## Protein profile of native, half-decellularized and fully decellularized adult zebrafish heart ventricles

Adult zebrafish ventricles were analysed intact, after partial detergent (SDS) treatment, or after full decellularization, with each sample a pool of several ventricles. Decellularization strips away cells and their soluble contents to leave the extracellular matrix scaffold, so comparing the three states shows which proteins belong to the matrix and which are lost with the cells.

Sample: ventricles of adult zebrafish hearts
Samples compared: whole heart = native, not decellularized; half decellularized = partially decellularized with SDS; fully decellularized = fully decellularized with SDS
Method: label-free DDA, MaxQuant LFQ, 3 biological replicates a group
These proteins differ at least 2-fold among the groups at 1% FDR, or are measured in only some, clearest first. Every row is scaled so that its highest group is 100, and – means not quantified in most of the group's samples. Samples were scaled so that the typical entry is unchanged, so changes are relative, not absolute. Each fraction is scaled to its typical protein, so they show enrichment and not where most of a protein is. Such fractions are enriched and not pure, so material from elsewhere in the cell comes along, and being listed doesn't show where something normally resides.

Gene	Description	whole heart	half decellularized	fully decellularized
col6a6	Collagen, type VI, alpha 4a	<1	44	100
col6a2	Collagen, type VI, alpha 2	1	43	100
col6a3	Collagen, type VI, alpha 3	1	40	100
vwf	von Willebrand factor	2	77	100
apoa1b	Apolipoprotein A-Ib	100	10	2
col6a1	Collagen, type VI, alpha 1	2	36	100
fn1b	Fibronectin 1b	2	41	100
col1a2	Procollagen type I alpha 2 chain	3	75	100
si:ch211-5k11.6	Si:xx-by187g17.5 protein	100	7	5
mb	Myoglobin	100	31	8
ttna	Titin a	10	81	100
ttnb	Titin, tandem duplicate 1	11	88	100
apoa2	Apolipoprotein A-II	100	7	–
zgc:92880	Zgc:92880 protein	100	11	5
hbaa1	Novel alpha-globin	100	13	9
fgb	Fibrinogen beta chain	11	45	100
ba2	Hemoglobin subunit beta-2	100	18	10
fgg	Fgg protein	13	55	100
atp5h	ATP synthase subunit d, mitochondrial	100	48	15
calm1a	Calmodulin	100	18	–
gstp1	Glutathione S-transferase pi	100	–	15
atp5ib	ATP synthase membrane subunit eb	20	100	86
apobb.1	Apolipoprotein Bb, tandem duplicate 1	100	29	11
mdh1ab	Malate dehydrogenase	100	28	23
pgm1	Phosphoglucomutase 1	100	31	25
nme2b.2	Nucleoside diphosphate kinase	100	23	13
plecb	Plectin b	20	93	100
got1	Aspartate aminotransferase	100	29	23
tfa	Serotransferrin	100	16	14
lamc1	Laminin subunit gamma-1	19	63	100
esyt1b	Extended synaptotagmin-like protein 1b	23	90	100
fga	Fibrinogen alpha chain	16	51	100
pgam2	Phosphoglycerate mutase	100	34	28
pgam1a	Phosphoglycerate mutase	100	33	27
lama4	Laminin, alpha 4	16	62	100
ldhba	L-lactate dehydrogenase B-A chain	100	33	30
gpia	Glucose-6-phosphate isomerase	100	18	–
vdac1	Vdac1 protein	24	51	100
ppiab	Peptidyl-prolyl cis-trans isomerase	100	25	–
mdh1aa	Malate dehydrogenase	100	31	28
gpib	Glucose-6-phosphate isomerase	100	28	23
uqcr10	Ubiquinol-cytochrome c reductase, complex III subunit X	33	78	100
ahnak	AHNAK nucleoprotein	23	89	100
cox7a1	Cytochrome c oxidase subunit 7A1, mitochondrial	23	61	100
myl7	Myosin light chain 2 Mlc2a	100	37	31
add3a	Add3a protein	24	81	100
cyc	Cytochrome c	100	39	30
anxa6	Annexin	30	100	90
lama5	Laminin alpha 5	22	65	100
ank3b	Ankyrin 3b	25	85	100
A0A2R8QKL9	Transglutaminase 1 like 1	26	88	100
tpi1b	Triosephosphate isomerase B	100	30	–
ckma	Creatine kinase, muscle a	100	36	37
ak1	Adenylate kinase isoenzyme 1	100	35	38
vdac2	Vdac2 protein	31	57	100
mt-nd1	NADH-ubiquinone oxidoreductase chain 1	31	71	100
sptb	Spectrin beta chain	30	100	99
pgk1	Phosphoglycerate kinase	100	44	34
slc8a1a	Slc8a1a protein	30	94	100
cs	Citrate synthase, mitochondrial	100	62	40
vdac3	Voltage-dependent anion channel 3	37	62	100
anxa11a	Annexin	29	100	66
c1qbp	Zgc:110137 protein	100	37	48
ywhaba	14-3-3 protein beta/alpha-A	100	46	33
flnca	Filamin C, gamma a (actin-binding protein 280)	40	91	100
vmhcl	Myosin heavy chain 7-like	41	100	98
spna2	Spectrin alpha, non-erythrocytic 1	35	100	84
atp1a1a.1	Sodium/potassium-transporting ATPase subunit alpha	43	97	100
aldoaa	Fructose-bisphosphate aldolase	100	53	45
flncb	Filamin C, gamma b (actin-binding protein 280)	42	92	100
postna	Periostin, osteoblast-specific factor a	–	39	100
etfa	Electron transfer flavoprotein subunit alpha	100	72	48
vmhc	Ventricular myosin heavy chain	37	100	89
A0A0R4IGQ8	Myomesin 1b	49	96	100
msna	Moesin a	40	80	100
uqcrc2b	Ubiquinol-cytochrome c reductase core protein 2b	100	66	50
eno3	Enolase 1, (Alpha)	100	44	58
atp5c1	ATP synthase subunit gamma	100	45	63
si:dkey-261m9.6	Histone H2B	77	48	100
A0A2R9YJH5	Creatine kinase, mitochondrial 2a (sarcomeric)	44	78	100
A0A0R4IGX4	Troponin I4a	100	48	59
gapdh	Glyceraldehyde-3-phosphate dehydrogenase	100	46	56
popdc1	Popeye domain-containing protein 1	41	88	100
hibadhb	3-hydroxyisobutyrate dehydrogenase	100	47	–
hspd1	Heat shock 60 protein 1	100	76	49
eno1a	Enolase 1a, (alpha)	100	51	42
atp5f1	ATP synthase, H+ transporting, mitochondrial F0 complex, subunit b, isoform 1	100	67	50
mybpc3	Myosin-binding protein C, cardiac	48	99	100
prdx2	Peroxiredoxin 2	100	49	46
cmlc1	Cardiac myosin light chain-1	100	43	48
sorbs2a	Sorbin and SH3 domain-containing 2a	49	77	100
CR847973.1	Myomesin 2a	46	93	100
eci1	Dci protein	100	48	62
tnni1b	Troponin I type 1b (skeletal, slow)	100	50	50
eppk1	Epiplakin 1	50	100	69
ba1	Hemoglobin subunit beta-1	100	36	–
LOC402883	LOC402883 protein	100	64	–
emilin1a	EMILIN-1-A	–	43	100
hspg2	Heparan sulfate proteoglycan 2	–	46	100
postnb	Periostin	–	49	100
itih2	Inter-alpha-trypsin inhibitor heavy chain 2	–	46	100
emilin1b	Elastin microfibril interfacer 1b	–	53	100
mgst3	Microsomal glutathione S-transferase 3a	–	61	100
cyc1	Cyc1 protein	100	66	–
CH211-232P17.2-001	Novel protein similar to vertebrate pentaxin-related	–	53	100
si:dkey-28b4.8	Calcium-transporting ATPase	–	67	100
hspb11	Heat shock protein beta-11	100	–	71
col4a2	Collagen, type IV, alpha 2	–	59	100
col5a1	Collagen type V alpha-1	–	63	100
pleca	Plectin a	–	63	100
helb	Helicase (DNA) B	79	100	–
palm1b	Paralemmin-1	–	78	100
col1a1a	Col1a1 protein	–	83	100
ryr2b	Ryanodine receptor 2b (cardiac)	–	87	100
myhb	Myosin, heavy chain b	–	100	89
dspb	Desmoplakin-B	–	88	100
A0A140LGX4	Obscurin, cytoskeletal calmodulin and titin-interacting RhoGEF b	–	92	100
A0A140LFP0	Obscurin, cytoskeletal calmodulin and titin-interacting RhoGEF b	–	92	100
col1a1b	Collagen, type I, alpha 3	–	100	94
obscnb	Obscurin, cytoskeletal calmodulin and titin-interacting RhoGEF b	–	98	100
anxa11b	Annexin	–	100	99
A0A0H2UKN4	Utrophin	–	100	100
apoa1a	Apolipoprotein A-Ia	100	–	–
myh7bb	Myosin, heavy chain 7B, cardiac muscle, beta b	–	–	100
tnnc1a	Cardiac troponin C	100	–	–
serpina10a	Serpin peptidase inhibitor, clade A (alpha-1 antiproteinase, antitrypsin), member 10a	100	–	–
aldocb	Fructose-bisphosphate aldolase C-B	100	–	–
tbc1d20	TBC1 domain family, member 20	100	–	–
sod2	Superoxide dismutase	100	–	–
uqcrb	Cytochrome b-c1 complex subunit 7	100	–	–
fkbp1aa	Peptidylprolyl isomerase	100	–	–
zgc:86725	Actin, alpha, cardiac muscle 1a	–	100	–
gstm	Glutathione S-transferase M	100	–	–
aldh2.1	Aldehyde dehydrogenase 2	100	–	–
apoa4b.1	Apolipoprotein A-IV b, tandem duplicate 1	100	–	–
ces2	Carboxylic ester hydrolase	100	–	–
a2ml	Alpha-2 macroglobulin-like protein	100	–	–
cahz	Carbonic anhydrase	100	–	–
serpina1	Serpina1 protein	100	–	–
ckbb	Brain-subtype creatine kinase	100	–	–
zgc:162944	Uncharacterized protein LOC569993	100	–	–
hspe1	Heat shock 10 protein 1	100	–	–
mylkb	Myosin light chain kinase b	–	100	–

Collagen VI chains, collagen I, fibronectin 1b, fibrinogens, von Willebrand factor and laminin gamma-1 all peak in the fully decellularized ventricle. Apolipoproteins, globins, serotransferrin, myoglobin and most cytosolic and mitochondrial enzymes are highest in the native ventricle. Large insoluble cytoskeletal proteins such as titin and plectin also stay high after decellularization, so the scaffold still carries some cell-derived material.